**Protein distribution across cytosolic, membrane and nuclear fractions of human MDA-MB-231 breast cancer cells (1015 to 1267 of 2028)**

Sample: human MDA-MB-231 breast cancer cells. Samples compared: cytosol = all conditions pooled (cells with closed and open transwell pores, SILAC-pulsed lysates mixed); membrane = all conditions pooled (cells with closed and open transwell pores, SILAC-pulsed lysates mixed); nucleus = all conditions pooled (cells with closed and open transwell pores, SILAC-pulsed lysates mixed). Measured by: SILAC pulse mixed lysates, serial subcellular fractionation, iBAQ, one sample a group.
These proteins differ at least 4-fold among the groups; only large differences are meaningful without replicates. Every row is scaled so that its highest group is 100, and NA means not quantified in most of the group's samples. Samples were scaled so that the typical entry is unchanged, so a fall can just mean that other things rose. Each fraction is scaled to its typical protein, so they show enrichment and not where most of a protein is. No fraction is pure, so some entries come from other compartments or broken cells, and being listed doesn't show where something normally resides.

| Gene name | Accession | Description | cytosol | membrane | nucleus |
| --- | --- | --- | --- | --- | --- |
| SORD | Q00796 | Sorbitol dehydrogenase | 100 | 7 | NA |
| SEPTIN10 | Q9P0V9 | Septin-10 | 8 | 10 | 100 |
| TAP1 | Q03518 | Antigen peptide transporter 1 | 2 | 100 | 8 |
| LARS1 | Q9P2J5 | Leucine--tRNA ligase, cytoplasmic | 100 | 3 | 18 |
| DECR1 | Q16698 | 2,4-dienoyl-CoA reductase [(3E)-enoyl-CoA-producing], mitochondrial | 10 | 26 | 100 |
| MCCC1 | Q96RQ3 | Methylcrotonoyl-CoA carboxylase subunit alpha, mitochondrial | <1 | 100 | NA |
| CHCHD2/CHCHD2P9 | Q9Y6H1 | Coiled-coil-helix-coiled-coil-helix domain-containing protein 2 | NA | 100 | 4 |
| C9orf78 | Q9NZ63 | Splicing factor C9orf78 | 2 | 100 | 3 |
| EMC8 | O43402 | ER membrane protein complex subunit 8 | NA | 100 | 15 |
| FH | P07954 | Fumarate hydratase, mitochondrial | 89 | 100 | 5 |
| ACO1 | P21399 | Cytoplasmic aconitate hydratase | 100 | 2 | 13 |
| PPP5C | P53041 | Serine/threonine-protein phosphatase 5 | 100 | 32 | 5 |
| ACADVL | P49748 | Very long-chain specific acyl-CoA dehydrogenase, mitochondrial | 6 | 47 | 100 |
| PLAUR | Q03405 | Urokinase plasminogen activator surface receptor | NA | 100 | 12 |
| ACAA2 | P42765 | 3-ketoacyl-CoA thiolase, mitochondrial | 3 | 100 | 39 |
| MTA2 | O94776 | Metastasis-associated protein MTA2 | 4 | 7 | 100 |
| AP2A1 | O95782 | AP-2 complex subunit alpha-1 | 22 | 27 | 100 |
| RAB35 | Q15286 | Ras-related protein Rab-35 | 5 | 100 | 54 |
| MACROD1 | Q9BQ69 | ADP-ribose glycohydrolase MACROD1 | 1 | 100 | 27 |
| GLS | O94925 | Glutaminase kidney isoform, mitochondrial | 7 | 100 | 6 |
| RSL24D1 | Q9UHA3 | Probable ribosome biogenesis protein RLP24 | 5 | NA | 100 |
| ATP6V1B2 | P21281 | V-type proton ATPase subunit B, brain isoform | 71 | 100 | 4 |
| SMC2 | O95347 | Structural maintenance of chromosomes protein 2 | 64 | 13 | 100 |
| PRPF6 | O94906 | Pre-mRNA-processing factor 6 | 8 | 3 | 100 |
| LGALS3BP | Q08380 | Galectin-3-binding protein | 20 | 100 | 5 |
| ARPC5L | Q9BPX5 | Actin-related protein 2/3 complex subunit 5-like protein | 100 | NA | 19 |
| DDX23 | Q9BUQ8 | Probable ATP-dependent RNA helicase DDX23 | 2 | 1 | 100 |
| UGDH | O60701 | UDP-glucose 6-dehydrogenase | 100 | 8 | 3 |
| FKBP9 | O95302 | Peptidyl-prolyl cis-trans isomerase FKBP9 | 1 | 100 | 4 |
| PTGR1 | Q14914 | Prostaglandin reductase 1 | 100 | 2 | NA |
| PHPT1 | Q9NRX4 | 14 kDa phosphohistidine phosphatase | 100 | 98 | 2 |
| SNRPA | P09012 | U1 small nuclear ribonucleoprotein A | 87 | 21 | 100 |
| PGM3 | O95394 | Phosphoacetylglucosamine mutase | 100 | 3 | 2 |
| PES1 | O00541 | Pescadillo homolog | 7 | 2 | 100 |
| NAA10 | P41227 | N-alpha-acetyltransferase 10 | 100 | 23 | 3 |
| ARF6 | P62330 | ADP-ribosylation factor 6 | 74 | 2 | 100 |
| GAR1 | Q9NY12 | H/ACA ribonucleoprotein complex subunit 1 | 7 | 14 | 100 |
| DBNL | Q9UJU6 | Drebrin-like protein | 100 | 58 | 7 |
| RAD21 | O60216 | Double-strand-break repair protein rad21 homolog | 3 | NA | 100 |
| BNIP1 | Q12981 | Vesicle transport protein SEC20 | 6 | 100 | 20 |
| RRAS | P10301 | Ras-related protein R-Ras | 16 | 100 | 2 |
| RPL7L1 | Q6DKI1 | Ribosomal protein uL30-like | NA | <1 | 100 |
| RPA2 | P15927 | Replication protein A 32 kDa subunit | 100 | 3 | 70 |
| PPT1 | P50897 | Palmitoyl-protein thioesterase 1 | 14 | 100 | NA |
| IDH2 | P48735 | Isocitrate dehydrogenase [NADP], mitochondrial | 4 | 100 | 9 |
| TACO1 | Q9BSH4 | Translational activator of cytochrome c oxidase 1 | 7 | 100 | 3 |
| PCK2 | Q16822 | Phosphoenolpyruvate carboxykinase [GTP], mitochondrial | 4 | 100 | <1 |
| ADPGK | Q9BRR6 | ADP-dependent glucokinase | NA | 100 | <1 |
| MESD | Q14696 | LRP chaperone MESD | 30 | 100 | 8 |
| FADD | Q13158 | FAS-associated death domain protein | 100 | NA | 10 |
| MRPS30 | Q9NP92 | Large ribosomal subunit protein mL65 | NA | 100 | 6 |
| LAMTOR1 | Q6IAA8 | Ragulator complex protein LAMTOR1 | NA | 100 | 23 |
| MARS1 | P56192 | Methionine--tRNA ligase, cytoplasmic | 100 | 5 | 26 |
| TTC9C | Q8N5M4 | Tetratricopeptide repeat protein 9C | 5 | NA | 100 |
| SDHB | P21912 | Succinate dehydrogenase [ubiquinone] iron-sulfur subunit, mitochondrial | 2 | 100 | 2 |
| SWAP70 | Q9UH65 | Switch-associated protein 70 | 100 | 23 | 14 |
| SNRNP40 | Q96DI7 | U5 small nuclear ribonucleoprotein 40 kDa protein | 2 | NA | 100 |
| PTRHD1 | Q6GMV3 | Putative peptidyl-tRNA hydrolase PTRHD1 | 100 | 19 | NA |
| SUN2 | Q9UH99 | SUN domain-containing protein 2 | 3 | 14 | 100 |
| TMED7/TICAM2 | Q9Y3B3 | Transmembrane emp24 domain-containing protein 7 | 11 | 100 | 9 |
| MRPL48 | Q96GC5 | Large ribosomal subunit protein mL48 | NA | 100 | 10 |
| PRPS2 | P11908 | Ribose-phosphate pyrophosphokinase 2 | 100 | <1 | 7 |
| DNTTIP2 | Q5QJE6 | Deoxynucleotidyltransferase terminal-interacting protein 2 | 1 | 2 | 100 |
| ETHE1 | O95571 | Persulfide dioxygenase ETHE1, mitochondrial | 10 | 100 | <1 |
| TOP2A | P11388 | DNA topoisomerase 2-alpha | 1 | <1 | 100 |
| POLR2H | P52434 | DNA-directed RNA polymerases I, II, and III subunit RPABC3 | 100 | 2 | 81 |
| SCAMP4 | Q969E2 | Secretory carrier-associated membrane protein 4 | 13 | 100 | 14 |
| EHD4 | Q9H223 | EH domain-containing protein 4 | 43 | 11 | 100 |
| TAX1BP3 | O14907 | Tax1-binding protein 3 | 100 | 10 | 14 |
| UBXN1 | Q04323 | UBX domain-containing protein 1 | 100 | 19 | 12 |
| NUP35 | Q8NFH5 | Nucleoporin NUP35 | <1 | 15 | 100 |
| DDX42 | Q86XP3 | ATP-dependent RNA helicase DDX42 | 5 | 11 | 100 |
| NOL7 | Q9UMY1 | U3 small nucleolar RNA-associated protein NOL7 | 2 | NA | 100 |
| DDX18 | Q9NVP1 | ATP-dependent RNA helicase DDX18 | 2 | NA | 100 |
| PALM2AKAP2 | Q9Y2D5 | PALM2-AKAP2 fusion protein | 5 | 19 | 100 |
| PPP1CC | P36873 | Serine/threonine-protein phosphatase PP1-gamma catalytic subunit | 42 | 12 | 100 |
| CCDC86 | Q9H6F5 | Coiled-coil domain-containing protein 86 | NA | 1 | 100 |
| MYH10 | P35580 | Myosin-10 | 54 | 18 | 100 |
| PPP6C | O00743 | Serine/threonine-protein phosphatase 6 catalytic subunit | 100 | 44 | 12 |
| SURF6 | O75683 | Surfeit locus protein 6 | <1 | 2 | 100 |
| ADAR | P55265 | Double-stranded RNA-specific adenosine deaminase | 3 | 2 | 100 |
| SDF4 | Q9BRK5 | 45 kDa calcium-binding protein | 2 | 100 | <1 |
| ACP1 | P24666 | Low molecular weight phosphotyrosine protein phosphatase | 100 | 9 | NA |
| TCOF1 | Q13428 | Treacle protein | 5 | 4 | 100 |
| LNPEP | Q9UIQ6 | Leucyl-cystinyl aminopeptidase | 5 | 100 | <1 |
| EXOSC5 | Q9NQT4 | Exosome complex component RRP46 | 16 | 41 | 100 |
| THOP1 | P52888 | Thimet oligopeptidase | 100 | 7 | NA |
| DNPH1 | O43598 | 5-hydroxymethyl-dUMP N-hydrolase | 100 | <1 | 3 |
| PFKL | P17858 | ATP-dependent 6-phosphofructokinase, liver type | 100 | 12 | 2 |
| ERLIN2 | O94905 | Erlin-2 | NA | 100 | 23 |
| PSPH | P78330 | Phosphoserine phosphatase | 100 | 7 | 10 |
| STX8 | Q9UNK0 | Syntaxin-8 | 3 | 100 | 4 |
| CWC15 | Q9P013 | Spliceosome-associated protein CWC15 homolog | 21 | 53 | 100 |
| BZW1 | Q7L1Q6 | eIF5-mimic protein 2 | 100 | 1 | 26 |
| PACSIN2 | Q9UNF0 | Protein kinase C and casein kinase substrate in neurons protein 2 | 100 | 11 | 18 |
| TYMS | P04818 | Thymidylate synthase | 100 | 20 | 9 |
| GTF2I | P78347 | General transcription factor II-I | 3 | NA | 100 |
| TOR1AIP1 | Q5JTV8 | Torsin-1A-interacting protein 1 | 11 | 76 | 100 |
| ATP1B3 | P54709 | Sodium/potassium-transporting ATPase subunit beta-3 | 9 | 100 | 72 |
| CBX5 | P45973 | Chromobox protein homolog 5 | 7 | 75 | 100 |
| BAK1 | Q16611 | Bcl-2 homologous antagonist/killer | 3 | 100 | NA |
| PDXK | O00764 | Pyridoxal kinase | 100 | 5 | 2 |
| CHD4 | Q14839 | Chromodomain-helicase-DNA-binding protein 4 | 4 | <1 | 100 |
| CMTM6 | Q9NX76 | CKLF-like MARVEL transmembrane domain-containing protein 6 | NA | 100 | 4 |
| HGS | O14964 | Hepatocyte growth factor-regulated tyrosine kinase substrate | 100 | 61 | 20 |
| PSMG1 | O95456 | Proteasome assembly chaperone 1 | 100 | 4 | 2 |
| LMO7 | Q8WWI1 | LIM domain only protein 7 | 2 | 3 | 100 |
| RAD50 | Q92878 | DNA repair protein RAD50 | 7 | 3 | 100 |
| EGFR | P00533 | Epidermal growth factor receptor | 22 | 100 | 64 |
| IGFBP7 | Q16270 | Insulin-like growth factor-binding protein 7 | 13 | 100 | 28 |
| RRP1B | Q14684 | Ribosomal RNA processing protein 1 homolog B | 3 | 2 | 100 |
| FIP1L1 | Q6UN15 | Pre-mRNA 3'-end-processing factor FIP1 | NA | 3 | 100 |
| DDX1 | Q92499 | ATP-dependent RNA helicase DDX1 | 89 | 16 | 100 |
| RIOX1 | Q9H6W3 | Ribosomal oxygenase 1 | 2 | <1 | 100 |
| SUCLA2 | Q9P2R7 | Succinate--CoA ligase [ADP-forming] subunit beta, mitochondrial | 5 | 100 | 1 |
| RRS1 | Q15050 | Ribosome biogenesis regulatory protein homolog | <1 | NA | 100 |
| TM9SF3 | Q9HD45 | Transmembrane 9 superfamily member 3 | NA | 100 | 3 |
| POLR1G | O15446 | DNA-directed RNA polymerase I subunit RPA34 | 4 | 10 | 100 |
| PSMB8 | P28062 | Proteasome subunit beta type-8 | 100 | 13 | NA |
| MRE11 | P49959 | Double-strand break repair protein MRE11 | 13 | 2 | 100 |
| RDH14 | Q9HBH5 | Retinol dehydrogenase 14 | NA | 100 | 13 |
| CDKN2AIP | Q9NXV6 | CDKN2A-interacting protein | 4 | 14 | 100 |
| MAVS | Q7Z434 | Mitochondrial antiviral-signaling protein | 11 | 100 | <1 |
| DFFA | O00273 | DNA fragmentation factor subunit alpha | 100 | 22 | 2 |
| BUD31 | P41223 | Protein BUD31 homolog | 13 | 9 | 100 |
| OCIAD2 | Q56VL3 | OCIA domain-containing protein 2 | 7 | 97 | 100 |
| PRP4K | Q13523 | Serine/threonine-protein kinase PRP4 homolog | 4 | 14 | 100 |
| LNPK | Q9C0E8 | Endoplasmic reticulum junction formation protein lunapark | <1 | 100 | 11 |
| CAP2 | P40123 | Adenylyl cyclase-associated protein 2 | 100 | 48 | 16 |
| HSD17B4 | P51659 | Peroxisomal multifunctional enzyme type 2 | 7 | 59 | 100 |
| DDRGK1 | Q96HY6 | DDRGK domain-containing protein 1 | 5 | 100 | 38 |
| EIF2B1 | Q14232 | Translation initiation factor eIF2B subunit alpha | 100 | 2 | 8 |
| PEX14 | O75381 | Peroxisomal membrane protein PEX14 | 1 | 100 | 15 |
| HTRA2 | O43464 | Serine protease HTRA2, mitochondrial | 4 | 100 | 7 |
| GALNT2 | Q10471 | Polypeptide N-acetylgalactosaminyltransferase 2 | 3 | 100 | 75 |
| PML | P29590 | Protein PML | 10 | 32 | 100 |
| CLEC3B | P05452 | Tetranectin | 100 | 13 | 5 |
| MRPL58 | Q14197 | Large ribosomal subunit protein mL62 | NA | 100 | 9 |
| EPHX1 | P07099 | Epoxide hydrolase 1 | 31 | 100 | <1 |
| HSD17B12 | Q53GQ0 | Very-long-chain 3-oxoacyl-CoA reductase | 16 | 34 | 100 |
| RING1 | Q06587 | E3 ubiquitin-protein ligase RING1 | NA | 4 | 100 |
| SAMM50 | Q9Y512 | Sorting and assembly machinery component 50 homolog | 3 | 11 | 100 |
| MYCBP | Q99417 | c-Myc-binding protein | 81 | 100 | 19 |
| NUP153 | P49790 | Nuclear pore complex protein Nup153 | 4 | 10 | 100 |
| SRRM2 | Q9UQ35 | Serine/arginine repetitive matrix protein 2 | 6 | 28 | 100 |
| PPIG | Q13427 | Peptidyl-prolyl cis-trans isomerase G | 2 | 50 | 100 |
| DHODH | Q02127 | Dihydroorotate dehydrogenase (quinone), mitochondrial | NA | 100 | 5 |
| NUDT19 | A8MXV4 | Acyl-coenzyme A diphosphatase NUDT19 | 1 | 100 | 1 |
| IFIT3 | O14879 | Interferon-induced protein with tetratricopeptide repeats 3 | 100 | 15 | 35 |
| ACADM | P11310 | Medium-chain specific acyl-CoA dehydrogenase, mitochondrial | 2 | 100 | 3 |
| TMEM245 | Q9H330 | Transmembrane protein 245 | NA | 100 | 8 |
| NIFK | Q9BYG3 | MKI67 FHA domain-interacting nucleolar phosphoprotein | 5 | 3 | 100 |
| BPHL | Q86WA6 | Serine hydrolase BPHL | NA | 100 | 1 |
| WDR77 | Q9BQA1 | Methylosome protein WDR77 | 100 | 9 | 7 |
| RPF2 | Q9H7B2 | Ribosome production factor 2 homolog | 2 | NA | 100 |
| PNPO | Q9NVS9 | Pyridoxine-5'-phosphate oxidase | 100 | 23 | NA |
| PHYHD1 | Q5SRE7 | Phytanoyl-CoA dioxygenase domain-containing protein 1 | 100 | 2 | NA |
| GSDME | O60443 | Gasdermin-E | 30 | 18 | 100 |
| BAD | Q92934 | Bcl2-associated agonist of cell death | 14 | 100 | NA |
| PTPN11 | Q06124 | Tyrosine-protein phosphatase non-receptor type 11 | 100 | 12 | NA |
| DDX24 | Q9GZR7 | ATP-dependent RNA helicase DDX24 | 1 | <1 | 100 |
| MFF | Q9GZY8 | Mitochondrial fission factor | NA | 100 | 8 |
| PRPF4 | O43172 | U4/U6 small nuclear ribonucleoprotein Prp4 | 9 | 22 | 100 |
| U2SURP | O15042 | U2 snRNP-associated SURP motif-containing protein | 2 | <1 | 100 |
| MRPL45 | Q9BRJ2 | Large ribosomal subunit protein mL45 | NA | 100 | 11 |
| ATAD1 | Q8NBU5 | Outer mitochondrial transmembrane helix translocase | 1 | 100 | 19 |
| NCLN | Q969V3 | BOS complex subunit NCLN | 11 | 100 | 49 |
| IGBP1 | P78318 | Immunoglobulin-binding protein 1 | 82 | 100 | 24 |
| SART3 | Q15020 | Spliceosome associated factor 3, U4/U6 recycling protein | 16 | 100 | 49 |
| RPE | Q96AT9 | Ribulose-phosphate 3-epimerase | 100 | 5 | NA |
| SRC | P12931 | Proto-oncogene tyrosine-protein kinase Src | 3 | 100 | 10 |
| CSTF3 | Q12996 | Cleavage stimulation factor subunit 3 | 3 | 4 | 100 |
| SPRY4 | Q9C004 | Protein sprouty homolog 4 | 5 | 100 | 3 |
| COPS6 | Q7L5N1 | COP9 signalosome complex subunit 6 | 100 | 18 | 39 |
| ILVBL | A1L0T0 | 2-hydroxyacyl-CoA lyase 2 | <1 | 100 | 30 |
| NAA15 | Q9BXJ9 | N-alpha-acetyltransferase 15, NatA auxiliary subunit | 100 | 7 | 14 |
| MOB1A/MOB1B | Q9H8S9 | MOB kinase activator 1A | 61 | 8 | 100 |
| UFD1 | Q92890 | Ubiquitin recognition factor in ER-associated degradation protein 1 | 53 | 100 | 23 |
| TOMM70 | O94826 | Mitochondrial import receptor subunit TOM70 | 10 | 30 | 100 |
| GMPS | P49915 | GMP synthase [glutamine-hydrolyzing] | 100 | 19 | 30 |
| PTGES | O14684 | Prostaglandin E synthase | NA | 100 | 6 |
| TTLL12 | Q14166 | Tubulin--tyrosine ligase-like protein 12 | 100 | 2 | 6 |
| DCPS | Q96C86 | m7GpppX diphosphatase | 100 | 28 | 8 |
| CDKN2AIPNL | Q96HQ2 | CDKN2AIP N-terminal-like protein | NA | 16 | 100 |
| IAH1 | Q2TAA2 | Isoamyl acetate-hydrolyzing esterase 1 homolog | 100 | NA | 2 |
| SMC4 | Q9NTJ3 | Structural maintenance of chromosomes protein 4 | 70 | 14 | 100 |
| XPNPEP1 | Q9NQW7 | Xaa-Pro aminopeptidase 1 | 100 | 4 | NA |
| PDS5A | Q29RF7 | Sister chromatid cohesion protein PDS5 homolog A | 6 | <1 | 100 |
| ANLN | Q9NQW6 | Anillin | 9 | 10 | 100 |
| KLC1 | Q07866 | Kinesin light chain 1 | 100 | 5 | 11 |
| MSH6 | P52701 | DNA mismatch repair protein Msh6 | 44 | 15 | 100 |
| DNMT1 | P26358 | DNA (cytosine-5)-methyltransferase 1 | 10 | 3 | 100 |
| MRPL38 | Q96DV4 | Large ribosomal subunit protein mL38 | 1 | 100 | 4 |
| RO60 | P10155 | RNA-binding protein RO60 | 100 | 23 | 5 |
| ATL2 | Q8NHH9 | Atlastin-2 | 4 | 100 | <1 |
| MYO6 | Q9UM54 | Unconventional myosin-VI | 100 | 18 | 53 |
| RELA | Q04206 | Transcription factor p65 | 100 | 45 | 8 |
| DBN1 | Q16643 | Drebrin | 77 | 24 | 100 |
| ACAA1 | P09110 | 3-ketoacyl-CoA thiolase, peroxisomal | 2 | 100 | 56 |
| PDP1 | Q9P0J1 | [Pyruvate dehydrogenase [acetyl-transferring]]-phosphatase 1, mitochondrial | <1 | 100 | NA |
| FBP1 | P09467 | Fructose-1,6-bisphosphatase 1 | 100 | 9 | <1 |
| NADK2 | Q4G0N4 | NAD kinase 2, mitochondrial | <1 | 100 | NA |
| AKR1A1 | P14550 | Aldo-keto reductase family 1 member A1 | 100 | 3 | NA |
| NKRF | O15226 | NF-kappa-B-repressing factor | <1 | NA | 100 |
| USP39 | Q53GS9 | Ubiquitin carboxyl-terminal hydrolase 39 | 7 | 23 | 100 |
| NSUN2 | Q08J23 | RNA cytosine C(5)-methyltransferase NSUN2 | 100 | 14 | 7 |
| SPR | P35270 | Sepiapterin reductase | 100 | 54 | 7 |
| SLTM | Q9NWH9 | SAFB-like transcription modulator | 2 | 1 | 100 |
| BCCIP | Q9P287 | BRCA2 and CDKN1A-interacting protein | 66 | 2 | 100 |
| GSR | P00390 | Glutathione reductase, mitochondrial | 100 | 9 | NA |
| SEC11A | P67812 | Signal peptidase complex catalytic subunit SEC11A | 17 | 43 | 100 |
| CBFB | Q13951 | Core-binding factor subunit beta | 100 | 8 | 48 |
| UBA6 | A0AVT1 | Ubiquitin-like modifier-activating enzyme 6 | 100 | 25 | 15 |
| PREP | P48147 | Prolyl endopeptidase | 100 | 6 | <1 |
| RRP1 | P56182 | Ribosomal RNA processing protein 1 homolog A | 6 | <1 | 100 |
| POLR2C | P19387 | DNA-directed RNA polymerase II subunit RPB3 | 26 | 3 | 100 |
| TMCO1 | Q9UM00 | Calcium load-activated calcium channel | 14 | 100 | 50 |
| ZC3H14 | Q6PJT7 | Zinc finger CCCH domain-containing protein 14 | <1 | <1 | 100 |
| ITPA | Q9BY32 | Inosine triphosphate pyrophosphatase | 100 | 6 | 22 |
| CNPY4 | Q8N129 | Protein canopy homolog 4 | <1 | 100 | NA |
| HDHD5 | Q9BXW7 | Haloacid dehalogenase-like hydrolase domain-containing 5 | NA | 100 | 3 |
| PPP1R2/PPP1R2B | P41236 | Protein phosphatase inhibitor 2 | 100 | 17 | NA |
| ACAD9 | Q9H845 | Complex I assembly factor ACAD9, mitochondrial | 3 | 100 | 42 |
| MCM6 | Q14566 | DNA replication licensing factor MCM6 | 70 | 100 | 18 |
| PPAN | Q9NQ55 | Suppressor of SWI4 1 homolog | <1 | <1 | 100 |
| PFAS | O15067 | Phosphoribosylformylglycinamidine synthase | 100 | 16 | NA |
| VTI1A | Q96AJ9 | Vesicle transport through interaction with t-SNAREs homolog 1A | 8 | 100 | 7 |
| GSTK1 | Q9Y2Q3 | Glutathione S-transferase kappa 1 | 11 | 85 | 100 |
| PSIP1 | O75475 | PC4 and SFRS1-interacting protein | 39 | <1 | 100 |
| GNA11 | P29992 | Guanine nucleotide-binding protein subunit alpha-11 | 22 | 100 | 22 |
| CISD2 | Q8N5K1 | CDGSH iron-sulfur domain-containing protein 2 | 16 | 100 | 73 |
| DRG1 | Q9Y295 | Developmentally-regulated GTP-binding protein 1 | 100 | 19 | 44 |
| ITGA5 | P08648 | Integrin alpha-5 | 8 | 100 | 7 |
| SMARCE1 | Q969G3 | SWI/SNF-related matrix-associated actin-dependent regulator of chromatin subfamily E member 1 | 2 | <1 | 100 |
| RFC2 | P35250 | Replication factor C subunit 2 | 23 | <1 | 100 |
| HMBS | P08397 | Porphobilinogen deaminase | 100 | 17 | 18 |
| TEX264 | Q9Y6I9 | Testis-expressed protein 264 | 10 | 100 | 6 |
| LDLR | P01130 | Low-density lipoprotein receptor | 2 | 100 | 3 |
| CYC1 | P08574 | Cytochrome c1, heme protein, mitochondrial | 8 | 100 | 82 |
| MIEN1 | Q9BRT3 | Migration and invasion enhancer 1 | 89 | 100 | 2 |
| DYNLT1 | P63172 | Dynein light chain Tctex-type 1 | 100 | NA | 15 |
| MRPL43 | Q8N983 | Large ribosomal subunit protein mL43 | NA | 100 | 13 |
| FKBP5 | Q13451 | Peptidyl-prolyl cis-trans isomerase FKBP5 | 54 | 100 | 12 |
| BPNT1 | O95861 | 3'(2'),5'-bisphosphate nucleotidase 1 | 100 | <1 | 25 |
| CCS | O14618 | Copper chaperone for superoxide dismutase | 51 | 100 | 1 |
| NDUFB10 | O96000 | NADH dehydrogenase [ubiquinone] 1 beta subcomplex subunit 10 | 8 | 82 | 100 |
| PARVA | Q9NVD7 | Alpha-parvin | 72 | 16 | 100 |
| ARF5 | P84085 | ADP-ribosylation factor 5 | 100 | 61 | 6 |
| ACBD3 | Q9H3P7 | Golgi resident protein GCP60 | 100 | 97 | 9 |
| BET1 | O15155 | BET1 homolog | 5 | 100 | 16 |
| PPM1F | P49593 | Protein phosphatase 1F | 100 | 19 | 11 |
| WDR18 | Q9BV38 | WD repeat-containing protein 18 | 1 | 12 | 100 |
| CD99L2 | Q8TCZ2 | CD99 antigen-like protein 2 | 4 | 100 | 11 |